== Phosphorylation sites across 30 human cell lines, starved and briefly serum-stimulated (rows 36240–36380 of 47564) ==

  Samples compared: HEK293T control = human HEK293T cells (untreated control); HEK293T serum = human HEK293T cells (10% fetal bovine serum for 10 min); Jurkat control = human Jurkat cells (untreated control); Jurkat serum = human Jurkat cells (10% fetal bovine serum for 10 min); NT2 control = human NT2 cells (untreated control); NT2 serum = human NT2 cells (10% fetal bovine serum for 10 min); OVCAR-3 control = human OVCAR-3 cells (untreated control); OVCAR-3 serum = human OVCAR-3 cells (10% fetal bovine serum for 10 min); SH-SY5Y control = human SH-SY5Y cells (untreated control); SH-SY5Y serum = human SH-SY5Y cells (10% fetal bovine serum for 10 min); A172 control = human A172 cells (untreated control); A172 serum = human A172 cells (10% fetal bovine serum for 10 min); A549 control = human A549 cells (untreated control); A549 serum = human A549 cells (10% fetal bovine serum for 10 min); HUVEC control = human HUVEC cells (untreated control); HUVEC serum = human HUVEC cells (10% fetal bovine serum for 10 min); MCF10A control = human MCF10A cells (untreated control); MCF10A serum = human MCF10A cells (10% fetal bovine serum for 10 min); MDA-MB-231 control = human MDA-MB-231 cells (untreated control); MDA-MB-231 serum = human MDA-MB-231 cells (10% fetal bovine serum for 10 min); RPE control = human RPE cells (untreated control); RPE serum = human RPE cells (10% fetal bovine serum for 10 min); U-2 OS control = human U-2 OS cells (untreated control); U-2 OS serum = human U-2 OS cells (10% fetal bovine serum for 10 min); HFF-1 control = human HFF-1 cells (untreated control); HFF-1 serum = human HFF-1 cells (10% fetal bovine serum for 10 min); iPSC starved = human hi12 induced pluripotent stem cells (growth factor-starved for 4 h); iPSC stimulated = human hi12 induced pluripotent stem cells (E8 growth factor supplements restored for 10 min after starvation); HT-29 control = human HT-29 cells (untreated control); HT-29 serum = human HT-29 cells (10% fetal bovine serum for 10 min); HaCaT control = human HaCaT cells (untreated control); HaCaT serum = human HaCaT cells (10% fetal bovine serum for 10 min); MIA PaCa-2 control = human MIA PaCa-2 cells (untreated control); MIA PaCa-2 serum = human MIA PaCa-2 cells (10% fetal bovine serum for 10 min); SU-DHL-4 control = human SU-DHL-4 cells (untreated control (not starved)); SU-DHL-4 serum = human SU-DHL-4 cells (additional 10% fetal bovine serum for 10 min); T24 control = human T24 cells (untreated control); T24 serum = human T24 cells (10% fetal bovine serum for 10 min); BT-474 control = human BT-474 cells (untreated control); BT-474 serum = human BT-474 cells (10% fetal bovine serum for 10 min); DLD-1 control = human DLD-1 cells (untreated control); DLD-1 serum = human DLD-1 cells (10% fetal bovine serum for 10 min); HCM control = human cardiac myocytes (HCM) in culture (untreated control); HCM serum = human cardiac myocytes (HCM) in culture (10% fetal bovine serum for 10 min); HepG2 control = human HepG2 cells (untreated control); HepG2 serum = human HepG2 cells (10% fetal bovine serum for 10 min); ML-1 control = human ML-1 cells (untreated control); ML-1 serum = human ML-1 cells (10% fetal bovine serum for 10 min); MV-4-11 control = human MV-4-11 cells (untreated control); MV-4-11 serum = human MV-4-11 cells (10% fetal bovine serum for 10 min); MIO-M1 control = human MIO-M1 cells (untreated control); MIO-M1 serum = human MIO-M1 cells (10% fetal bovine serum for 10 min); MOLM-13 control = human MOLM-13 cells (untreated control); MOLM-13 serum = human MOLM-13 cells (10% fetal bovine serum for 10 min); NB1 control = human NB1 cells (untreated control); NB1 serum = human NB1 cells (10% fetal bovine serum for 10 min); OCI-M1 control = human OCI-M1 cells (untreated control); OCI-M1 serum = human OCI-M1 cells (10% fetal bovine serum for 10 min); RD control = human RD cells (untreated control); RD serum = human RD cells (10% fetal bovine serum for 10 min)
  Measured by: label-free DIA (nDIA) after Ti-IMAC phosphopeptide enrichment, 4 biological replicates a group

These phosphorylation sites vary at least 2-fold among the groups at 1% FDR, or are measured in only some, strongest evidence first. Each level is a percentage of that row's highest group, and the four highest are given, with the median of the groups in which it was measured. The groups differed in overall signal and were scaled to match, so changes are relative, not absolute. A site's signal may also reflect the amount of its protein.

C1orf216 S61 (UPF0500 protein C1orf216) [Q8TAB5]: NB1 serum (100), NB1 control (1); MAP3K20 S567 (Mitogen-activated protein kinase kinase kinase 20) [Q9NYL2]: MDA-MB-231 serum (100), MCF10A serum (49), MCF10A control (38), MV-4-11 control (37), median of 12 (32); SOX3 S380 (Transcription factor SOX-3) [P41225]: iPSC stimulated (100), NT2 serum (95), iPSC starved (92), ML-1 serum (77), median of 8 (69); RBBP6 S360 (E3 ubiquitin-protein ligase RBBP6) [Q7Z6E9]: HepG2 control (100), HepG2 serum (90), SU-DHL-4 control (86), MV-4-11 serum (84), median of 60 (53); LRCH3 S255 (DISP complex protein LRCH3) [Q96II8]: RD serum (100), RD control (85), SU-DHL-4 control (68), T24 control (66), median of 28 (24); XRCC6 T196 (X-ray repair cross-complementing protein 6) [P12956]: MOLM-13 serum (100), MOLM-13 control (93), OCI-M1 control (24), OCI-M1 serum (20), median of 12 (7); INTS14 S139 (Integrator complex subunit 14) [Q96SY0]: MCF10A control (100), HEK293T control (80), MCF10A serum (77), HUVEC control (61), median of 20 (38); PRUNE2 S2602 (Protein prune homolog 2) [Q8WUY3]: HCM serum (100), HCM control (67), NB1 serum (37), MIO-M1 serum (30), median of 8 (28); TASOR S344 (Protein TASOR) [Q9UK61]: SU-DHL-4 serum (100), SU-DHL-4 control (98), Jurkat control (32), HEK293T control (28), median of 8 (14); MAP2 S653 (Microtubule-associated protein 2) [P11137]: HUVEC serum (100), OCI-M1 control (3), OCI-M1 serum (3), HUVEC control (2); DDX47 S300 (Probable ATP-dependent RNA helicase DDX47) [Q9H0S4]: ML-1 serum (100), MOLM-13 control (76), ML-1 control (73), MOLM-13 serum (67), median of 14 (26); STIM1 T626 (Stromal interaction molecule 1) [Q13586]: T24 control (100), T24 serum (79), OVCAR-3 serum (69), HaCaT control (48), median of 10 (22); HPS6 S177 (BLOC-2 complex member HPS6) [Q86YV9]: SU-DHL-4 control (100), SH-SY5Y control (65), SH-SY5Y serum (60), SU-DHL-4 serum (43), median of 6 (43); RBMX T17 (RNA-binding motif protein, X chromosome) [P38159]: SU-DHL-4 control (100), RD serum (94), ML-1 control (66), Jurkat control (66), median of 16 (44); TICRR S1064 (Treslin) [Q7Z2Z1]: HEK293T control (100), NT2 control (76), Jurkat serum (63), Jurkat control (50), median of 16 (21); PCDHA10 S758 (Protocadherin alpha-10) [Q9Y5I2]: ML-1 serum (100), ML-1 control (46), iPSC starved (5), iPSC stimulated (3); VSIR S264 (V-type immunoglobulin domain-containing suppressor of T-cell activation) [Q9H7M9]: ML-1 serum (100), ML-1 control (2); TACC2 S124 (Transforming acidic coiled-coil-containing protein 2) [O95359]: DLD-1 serum (100), OVCAR-3 serum (100), OVCAR-3 control (25), HaCaT serum (15), median of 6 (15); TLK2 S44 (Serine/threonine-protein kinase tousled-like 2) [Q86UE8]: Jurkat control (100), Jurkat serum (82), MOLM-13 control (66), MOLM-13 serum (59), median of 10 (51); JUN T239 (Transcription factor Jun) [P05412]: HFF-1 control (100), HFF-1 serum (4), A172 serum (3), A172 control (2); CAMKK2 T154 (Calcium/calmodulin-dependent protein kinase kinase 2) [Q96RR4]: MDA-MB-231 serum (100), DLD-1 serum (67), OCI-M1 serum (32), DLD-1 control (10), median of 6 (10); PRUNE2 S2325 (Protein prune homolog 2) [Q8WUY3]: NB1 control (100), NB1 serum (84), RPE control (69), MIO-M1 control (56), median of 10 (37); PTK2 S850 (Focal adhesion kinase 1) [Q05397]: HCM control (100), MDA-MB-231 serum (87), ML-1 serum (61), T24 serum (39), median of 14 (18); RFX1 Y100 (MHC class II regulatory factor RFX1) [P22670]: HaCaT serum (100), HaCaT control (79), HT-29 serum (58), Jurkat control (44), median of 12 (26); PSD4 S138 (PH and SEC7 domain-containing protein 4) [Q8NDX1]: RPE serum (100), RPE control (91), HaCaT control (65), MIA PaCa-2 control (48), median of 12 (28); RASAL3 S5 (RAS protein activator like-3) [Q86YV0]: MV-4-11 control (100), MV-4-11 serum (90), Jurkat serum (88), SU-DHL-4 control (47), median of 10 (37).
APP S441 (Amyloid-beta precursor protein) [P05067]: HFF-1 control (100), NT2 control (95), HFF-1 serum (69), HCM serum (63), median of 14 (15); PLEKHO2 T483 (Pleckstrin homology domain-containing family O member 2) [Q8TD55]: HFF-1 serum (100), ML-1 control (65), ML-1 serum (64), OVCAR-3 serum (60), median of 6 (60); STX12 Y3 (Syntaxin-12) [Q86Y82]: MCF10A serum (100), SU-DHL-4 control (35), SU-DHL-4 serum (34), MCF10A control (8), median of 6 (8); KAT6A S1090 (Histone acetyltransferase KAT6A) [Q92794]: SU-DHL-4 serum (100), T24 serum (28), SU-DHL-4 control (26), OVCAR-3 serum (15), median of 6 (15); C3orf80 S215 (Uncharacterized membrane protein C3orf80) [F5H4A9]: NB1 control (100), A549 serum (64), MOLM-13 serum (58), MOLM-13 control (52), median of 12 (18); SETD5 S193 (Histone-lysine N-methyltransferase SETD5) [Q9C0A6]: U-2 OS serum (100), U-2 OS control (2); HAAO S247 (3-hydroxyanthranilate 3,4-dioxygenase) [P46952]: HCM control (100), HepG2 control (65), HepG2 serum (54), RD control (14), median of 6 (14); PPP4R3B S695 (Serine/threonine-protein phosphatase 4 regulatory subunit 3B) [Q5MIZ7]: MOLM-13 control (100), MOLM-13 serum (50), SU-DHL-4 control (18), ML-1 serum (6), median of 6 (6); C2CD5 T666 (C2 domain-containing protein 5) [Q86YS7]: HUVEC control (100), MDA-MB-231 control (83), OCI-M1 serum (62), OVCAR-3 serum (40), median of 8 (23); BIN2 S444 (Bridging integrator 2) [Q9UBW5]: MV-4-11 serum (100), MV-4-11 control (99), MOLM-13 control (91), MOLM-13 serum (90), median of 8 (64); ZNF837 S73 (Zinc finger protein 837) [Q96EG3]: HEK293T control (100), SH-SY5Y control (65), SH-SY5Y serum (65), HEK293T serum (48), median of 6 (48); CKMT1A T410 (Creatine kinase U-type, mitochondrial) [P12532]: MCF10A control (100), HaCaT serum (89), MCF10A serum (50), HaCaT control (49), median of 10 (29); TNS1 S463 (Tensin-1) [Q9HBL0]: RPE serum (100), U-2 OS serum (22), RPE control (13), HFF-1 serum (10), median of 10 (8); MBIP S164 (MAP3K12-binding inhibitory protein 1) [Q9NS73]: ML-1 serum (100), ML-1 control (53), T24 control (16), T24 serum (9), median of 6 (9); FASN S806 (Fatty acid synthase) [P49327]: HepG2 serum (100), MCF10A control (69), HepG2 control (51), BT-474 control (40), median of 16 (17); GLIS2 S13 (Zinc finger protein GLIS2) [Q9BZE0]: iPSC starved (100), iPSC stimulated (97), A172 control (64), DLD-1 serum (41), median of 8 (37); KRT14 S329 (Keratin, type I cytoskeletal 14) [P02533]: HaCaT serum (100), HaCaT control (98), MCF10A control (7), MCF10A serum (4); NCOR2 S1066 (Nuclear receptor corepressor 2) [Q9Y618]: ML-1 serum (100), BT-474 serum (99), RPE control (63), ML-1 control (52), median of 8 (45); NOS3 S625 (Nitric oxide synthase 3) [P29474]: HUVEC control (100), HUVEC serum (65), HepG2 serum (3), HepG2 control (2); SMG7 T624 (Nonsense-mediated mRNA decay factor SMG7) [Q92540]: SU-DHL-4 control (100), SU-DHL-4 serum (92), NB1 serum (31), NB1 control (30), median of 14 (19); CADPS S377 (Calcium-dependent secretion activator 1) [Q9ULU8]: DLD-1 control (100), DLD-1 serum (70), iPSC stimulated (26), iPSC starved (23), median of 6 (23); TBL1XR1 S119 (F-box-like/WD repeat-containing protein TBL1XR1) [Q9BZK7]: iPSC starved (100), iPSC stimulated (68), SH-SY5Y control (37), RPE serum (34), median of 12 (17); MDC1 S955 (Mediator of DNA damage checkpoint protein 1) [Q14676]: SU-DHL-4 serum (100), SU-DHL-4 control (67), OVCAR-3 control (59), SH-SY5Y control (52), median of 12 (14); BICD1 T690 (Protein bicaudal D homolog 1) [Q96G01]: DLD-1 control (100), DLD-1 serum (67), U-2 OS serum (47), U-2 OS control (33), median of 8 (29); DOCK4 S1717 (Dedicator of cytokinesis protein 4) [Q8N1I0]: T24 serum (100), T24 control (59), OVCAR-3 control (24), OVCAR-3 serum (12), median of 8 (2); GATAD1 S232 (GATA zinc finger domain-containing protein 1) [Q8WUU5]: HaCaT serum (100), T24 control (94), HaCaT control (94), MIA PaCa-2 control (80), median of 16 (31).
CEBPZ S805 (CCAAT/enhancer-binding protein zeta) [Q03701]: iPSC starved (100), MOLM-13 serum (82), SU-DHL-4 control (80), SU-DHL-4 serum (43), median of 8 (41); ADD1 Y550 (Alpha-adducin) [P35611]: HCM control (100), HCM serum (47), A172 control (30), HFF-1 serum (29), median of 10 (15); GAK Y338 (Cyclin-G-associated kinase) [O14976]: MOLM-13 control (100), MOLM-13 serum (73), MV-4-11 control (7), SU-DHL-4 control (5), median of 6 (5); AKAP9 S2884 (A-kinase anchor protein 9) [Q99996]: MCF10A serum (100), HUVEC serum (58), OVCAR-3 serum (42), SU-DHL-4 serum (26), median of 10 (17); PKM T432 (Pyruvate kinase PKM) [P14618]: MIO-M1 control (100), MIO-M1 serum (49), RD control (45), RD serum (12), median of 8 (10); CDC25B T355 (M-phase inducer phosphatase 2) [P30305]: Jurkat control (100), T24 serum (69), MIA PaCa-2 control (66), OVCAR-3 serum (54), median of 12 (41); AKAP12 S1328 (A-kinase anchor protein 12) [Q02952]: HEK293T control (100), OVCAR-3 control (87), OVCAR-3 serum (78), HEK293T serum (63), median of 18 (32); DIAPH1 S7 (Protein diaphanous homolog 1) [O60610]: MOLM-13 serum (100), MOLM-13 control (2); NHSL2 T861 (NHS-like protein 2) [Q5HYW2]: ML-1 serum (100), ML-1 control (74), HCM serum (10), BT-474 serum (8), median of 8 (6); LYN S48 (Tyrosine-protein kinase Lyn) [P07948]: SU-DHL-4 serum (100), SH-SY5Y control (83), SH-SY5Y serum (80), SU-DHL-4 control (68), median of 8 (48); NUMA1 S1724 (Nuclear mitotic apparatus protein 1) [Q14980]: U-2 OS serum (100), U-2 OS control (53), RD serum (27), RD control (21), median of 6 (21); POLR3G T133 (DNA-directed RNA polymerase III subunit RPC7) [O15318]: HEK293T control (100), iPSC stimulated (66), HEK293T serum (61), iPSC starved (58), median of 8 (25); VRK1 S376 (Serine/threonine-protein kinase VRK1) [Q99986]: SU-DHL-4 serum (100), SU-DHL-4 control (1); PLD2 S146 (Phospholipase D2) [O14939]: RPE control (100), HaCaT control (67), HaCaT serum (28), OCI-M1 control (20), median of 8 (16); ARHGAP6 S852 (Rho GTPase-activating protein 6) [O43182]: RPE serum (100), RPE control (2); TDRP S86 (Testis development-related protein) [Q86YL5]: iPSC starved (100), iPSC stimulated (66), OVCAR-3 control (43), NT2 control (33), median of 8 (31); SND1 S645 (Staphylococcal nuclease domain-containing protein 1) [Q7KZF4]: NT2 control (100), HFF-1 control (83), ML-1 control (66), HEK293T control (20), median of 8 (10); PLCH1 S963 (1-phosphatidylinositol 4,5-bisphosphate phosphodiesterase eta-1) [Q4KWH8]: OVCAR-3 serum (100), OVCAR-3 control (86), NT2 serum (81), NT2 control (67), median of 10 (44); LAD1 S13 (Ladinin-1) [O00515]: HepG2 control (100), HepG2 serum (93), HT-29 control (65), HT-29 serum (27), median of 8 (24); EGLN1 S174 (Egl nine homolog 1) [Q9GZT9]: A549 serum (100), HEK293T control (56), A549 control (43), HEK293T serum (27), median of 18 (15); HSP90AA1 S595 (Heat shock protein HSP 90-alpha) [P07900]: NB1 serum (100), BT-474 serum (77), BT-474 control (62), HepG2 control (48), median of 10 (45); TRIP11 S226 (Thyroid receptor-interacting protein 11) [Q15643]: MOLM-13 serum (100), MOLM-13 control (81), DLD-1 control (35), A549 control (30), median of 10 (23); SPRY2 S167 (Protein sprouty homolog 2) [O43597]: SH-SY5Y control (100), SH-SY5Y serum (83), MIA PaCa-2 control (57), NT2 control (53), median of 10 (33); MTMR12 S699 (Myotubularin-related protein 12) [Q9C0I1]: OVCAR-3 serum (100), OVCAR-3 control (63), iPSC starved (14), SU-DHL-4 serum (12), median of 6 (12); BEGAIN S422 (Brain-enriched guanylate kinase-associated protein) [Q9BUH8]: HFF-1 serum (100), MIA PaCa-2 control (95), MIA PaCa-2 serum (95), HFF-1 control (83), median of 10 (51); C2CD3 S976 (C2 domain-containing protein 3) [Q4AC94]: DLD-1 serum (100), A172 serum (71), BT-474 serum (64), DLD-1 control (62), median of 18 (26).
TP53BP1 S862 (TP53-binding protein 1) [Q12888]: HaCaT control (100), HaCaT serum (92), SU-DHL-4 control (34), SU-DHL-4 serum (20), median of 6 (20); STAB2 S81 (Stabilin-2) [Q8WWQ8]: MDA-MB-231 control (100), MDA-MB-231 serum (98), NT2 control (21), NT2 serum (15); MECOM S740 (Histone-lysine N-methyltransferase MECOM) [Q03112]: SH-SY5Y control (100), HUVEC control (98), SH-SY5Y serum (89), OVCAR-3 serum (79), median of 10 (63); PIP5K1C S45 (Phosphatidylinositol 4-phosphate 5-kinase type-1 gamma) [O60331]: MIA PaCa-2 serum (100), MCF10A serum (58), A549 serum (46), MIA PaCa-2 control (36), median of 6 (36); MAP1B T1517 (Microtubule-associated protein 1B) [P46821]: HUVEC control (100), HUVEC serum (93), ML-1 control (83), RD serum (23), median of 8 (10); PDLIM1 S153 (PDZ and LIM domain protein 1) [O00151]: RPE control (100), iPSC stimulated (74), RPE serum (65), MDA-MB-231 control (20), median of 6 (20); ACTBL2 Y295 (Beta-actin-like protein 2) [Q562R1]: SU-DHL-4 serum (100), SH-SY5Y control (2), SH-SY5Y serum (2), SU-DHL-4 control (1); SCAF11 S774 (Protein SCAF11) [Q99590]: HaCaT control (100), RD serum (95), MIO-M1 serum (69), RD control (61), median of 8 (46); RTN1 T145 (Reticulon-1) [Q16799]: NB1 serum (100), RD serum (83), A172 serum (69), RD control (39), median of 10 (31); DOCK4 S1599 (Dedicator of cytokinesis protein 4) [Q8N1I0]: HUVEC serum (100), HUVEC control (100), ML-1 control (91), ML-1 serum (84), median of 12 (41); DGKH S1075 (Diacylglycerol kinase eta) [Q86XP1]: HUVEC serum (100), HUVEC control (88), SU-DHL-4 control (30), NB1 serum (9), median of 6 (9); SNRNP70 Y219 (U1 small nuclear ribonucleoprotein 70 kDa) [P08621]: ML-1 serum (100), MDA-MB-231 serum (89), HUVEC control (82), HUVEC serum (75), median of 32 (29); PSMB6 S58 (Proteasome subunit beta type-6) [P28072]: OVCAR-3 control (100), MIA PaCa-2 serum (84), OVCAR-3 serum (81), MIA PaCa-2 control (79), median of 14 (45); PHAX S39 (Phosphorylated adapter RNA export protein) [Q9H814]: iPSC stimulated (100), iPSC starved (72), OVCAR-3 control (62), ML-1 control (61), median of 38 (20); WDHD1 S868 (WD repeat and HMG-box DNA-binding protein 1) [O75717]: Jurkat control (100), OVCAR-3 serum (99), iPSC stimulated (80), Jurkat serum (71), median of 16 (16); SASH1 S119 (SAM and SH3 domain-containing protein 1) [O94885]: HCM control (100), NT2 serum (6), HCM serum (6), NT2 control (2); C15orf39 S116 (Uncharacterized protein C15orf39) [Q6ZRI6]: MV-4-11 control (100), MV-4-11 serum (86), MOLM-13 serum (7), MOLM-13 control (3); IWS1 S157 (Protein IWS1 homolog) [Q96ST2]: NT2 serum (100), Jurkat control (68), NT2 control (47), Jurkat serum (47), median of 8 (24); RGPD4 S731 (RanBP2-like and GRIP domain-containing protein 4) [Q7Z3J3]: NT2 control (100), NT2 serum (81), SU-DHL-4 serum (21), SU-DHL-4 control (19), median of 6 (19); CNTRL S1103 (Centriolin) [Q7Z7A1]: SU-DHL-4 control (100), SU-DHL-4 serum (96), MV-4-11 serum (50), MV-4-11 control (45), median of 8 (25); MAPRE3 T161 (Microtubule-associated protein RP/EB family member 3) [Q9UPY8]: OCI-M1 control (100), OCI-M1 serum (60), MV-4-11 serum (8), MV-4-11 control (7); BCAS3 Y504 (BCAS3 microtubule associated cell migration factor) [Q9H6U6]: RPE serum (100), A549 serum (72), HUVEC serum (17), MCF10A serum (10), median of 8 (10); NFIL3 S461 (Nuclear factor interleukin-3-regulated protein) [Q16649]: MV-4-11 control (100), MV-4-11 serum (97), MOLM-13 serum (52), MOLM-13 control (44), median of 10 (32); FUNDC2 S31 (FUN14 domain-containing protein 2) [Q9BWH2]: U-2 OS control (100), U-2 OS serum (99), SH-SY5Y serum (85), A549 control (80), median of 16 (53); DGKB S744 (Diacylglycerol kinase beta) [Q9Y6T7]: SH-SY5Y control (100), SH-SY5Y serum (3); PSMD12 S434 (26S proteasome non-ATPase regulatory subunit 12) [O00232]: DLD-1 serum (100), DLD-1 control (86), HepG2 control (70), MDA-MB-231 serum (50), median of 32 (24).
HNRNPH1 T100 (Heterogeneous nuclear ribonucleoprotein H) [P31943]: SH-SY5Y serum (100), SH-SY5Y control (95), SU-DHL-4 serum (44), T24 serum (33), median of 10 (20); PLEKHA6 Y274 (Pleckstrin homology domain-containing family A member 6) [Q9Y2H5]: RD control (100), SH-SY5Y serum (77), NB1 control (71), RD serum (66), median of 22 (25); STARD8 S498 (StAR-related lipid transfer protein 8) [Q92502]: OCI-M1 serum (100), MOLM-13 serum (93), MOLM-13 control (91), OCI-M1 control (86), median of 10 (62); NCOA1 S558 (Nuclear receptor coactivator 1) [Q15788]: RD control (100), NB1 serum (96), HCM serum (83), HCM control (70), median of 10 (56); MAST2 S1393 (Microtubule-associated serine/threonine-protein kinase 2) [Q6P0Q8]: HaCaT control (100), SH-SY5Y control (92), NB1 control (82), SH-SY5Y serum (68), median of 14 (28); FRMD5 S382 (FERM domain-containing protein 5) [Q7Z6J6]: OVCAR-3 serum (100), MIO-M1 control (99), MIO-M1 serum (97), OVCAR-3 control (75), median of 12 (34); SLC4A8 S81 (Electroneutral sodium bicarbonate exchanger 1) [Q2Y0W8]: U-2 OS serum (100), RPE serum (75), MIO-M1 serum (72), NB1 serum (49), median of 10 (31); EXOC3 Y726 (Exocyst complex component 3) [O60645]: RD control (100), Jurkat control (83), Jurkat serum (82), ML-1 serum (66), median of 12 (56); MED1 S1021 (Mediator of RNA polymerase II transcription subunit 1) [Q15648]: BT-474 control (100), BT-474 serum (99), Jurkat control (74), Jurkat serum (70), median of 60 (26); IKBKE Y671 (Inhibitor of nuclear factor kappa-B kinase subunit epsilon) [Q14164]: MDA-MB-231 serum (100), A172 serum (89), MDA-MB-231 control (76), MV-4-11 control (52), median of 14 (15); RNASEH2B S296 (Ribonuclease H2 subunit B) [Q5TBB1]: HEK293T control (100), HEK293T serum (66), BT-474 control (23), HCM control (12), median of 6 (12); PLXNB1 S1535 (Plexin-B1) [O43157]: HFF-1 serum (100), RPE serum (94), OVCAR-3 control (59), HepG2 serum (59), median of 20 (20); FBLN2 S415 (Fibulin-2) [P98095]: HFF-1 control (100), HFF-1 serum (95), HCM serum (16), HCM control (10); OSBPL3 S320 (Oxysterol-binding protein-related protein 3) [Q9H4L5]: SU-DHL-4 serum (100), SU-DHL-4 control (86), MIA PaCa-2 control (43), MIA PaCa-2 serum (27), median of 20 (8); ZNF148 T636 (Zinc finger protein 148) [Q9UQR1]: HFF-1 serum (100), RD serum (76), MIA PaCa-2 serum (67), MIA PaCa-2 control (46), median of 10 (19); ZFYVE27 S245 (Protrudin) [Q5T4F4]: HCM control (100), HCM serum (68), OCI-M1 control (5), OCI-M1 serum (5); APOL2 S250 (Apolipoprotein L2) [Q9BQE5]: T24 serum (100), HaCaT serum (50), HaCaT control (41), T24 control (37), median of 8 (23); NDUFA4 S66 (Cytochrome c oxidase subunit NDUFA4) [O00483]: Jurkat control (100), Jurkat serum (64), SU-DHL-4 serum (7), SU-DHL-4 control (5); AHCTF1 S1222 (Protein ELYS) [Q8WYP5]: MCF10A control (100), NT2 control (91), iPSC starved (84), HepG2 serum (83), median of 60 (54); GTSE1 T696 (G2 and S phase-expressed protein 1) [Q9NYZ3]: DLD-1 serum (100), Jurkat serum (96), U-2 OS control (82), DLD-1 control (76), median of 22 (53); SIPA1L1 S1711 (Signal-induced proliferation-associated 1-like protein 1) [O43166]: OVCAR-3 serum (100), OVCAR-3 control (54), U-2 OS serum (37), RD serum (33), median of 16 (19); ARHGAP21 S671 (Rho GTPase-activating protein 21) [Q5T5U3]: HaCaT control (100), HEK293T control (44), HaCaT serum (38), HEK293T serum (7), median of 6 (7); ARHGAP21 S253 (Rho GTPase-activating protein 21) [Q5T5U3]: HFF-1 serum (100), RPE serum (58), HFF-1 control (38), MIO-M1 serum (32), median of 8 (22); GLIS3 S618 (Zinc finger protein GLIS3) [Q8NEA6]: OVCAR-3 control (100), A549 control (83), OVCAR-3 serum (75), A549 serum (69), median of 14 (48); CNN3 S215 (Calponin-3) [Q15417]: MDA-MB-231 control (100), SH-SY5Y control (87), HFF-1 control (82), NT2 control (72), median of 30 (40); NUDCD2 S153 (NudC domain-containing protein 2) [Q8WVJ2]: Jurkat serum (100), Jurkat control (83), SU-DHL-4 control (49), SU-DHL-4 serum (48), median of 6 (48).
NUP88 S442 (Nuclear pore complex protein Nup88) [Q99567]: NT2 serum (100), Jurkat serum (46), Jurkat control (25), U-2 OS serum (16), median of 8 (13); TNS1 Y491 (Tensin-1) [Q9HBL0]: RPE serum (100), U-2 OS serum (55), HUVEC serum (34), RPE control (31), median of 6 (31); MYCBP2 Y2348 (E3 ubiquitin-protein ligase MYCBP2) [O75592]: SU-DHL-4 control (100), SU-DHL-4 serum (51), HaCaT control (14), HaCaT serum (10), median of 8 (7); MDH2 T248 (Malate dehydrogenase, mitochondrial) [P40926]: RD control (100), HCM control (35), RD serum (27), SH-SY5Y control (20), median of 8 (20); NFATC3 S261 (Nuclear factor of activated T-cells, cytoplasmic 3) [Q12968]: OCI-M1 control (100), Jurkat control (95), OCI-M1 serum (91), HEK293T control (79), median of 14 (32); TEX2 S815 (Testis-expressed protein 2) [Q8IWB9]: A172 control (100), A172 serum (97), U-2 OS serum (6), U-2 OS control (2); SPTAN1 S2009 (Spectrin alpha chain, non-erythrocytic 1) [Q13813]: DLD-1 serum (100), HepG2 control (41), HepG2 serum (16), DLD-1 control (1); DSP S104 (Desmoplakin) [P15924]: HaCaT control (100), HaCaT serum (95), DLD-1 serum (12), DLD-1 control (2); TPI1 S223 (Triosephosphate isomerase) [P60174]: RPE control (100), RPE serum (83), MIA PaCa-2 serum (56), MIA PaCa-2 control (55), median of 6 (55); SYT4 S114 (Synaptotagmin-4) [Q9H2B2]: SH-SY5Y serum (100), SH-SY5Y control (90), NB1 serum (18), NB1 control (12); NFAT5 S1014 (Nuclear factor of activated T-cells 5) [O94916]: HFF-1 control (100), U-2 OS control (47), HFF-1 serum (45), T24 control (37), median of 12 (20).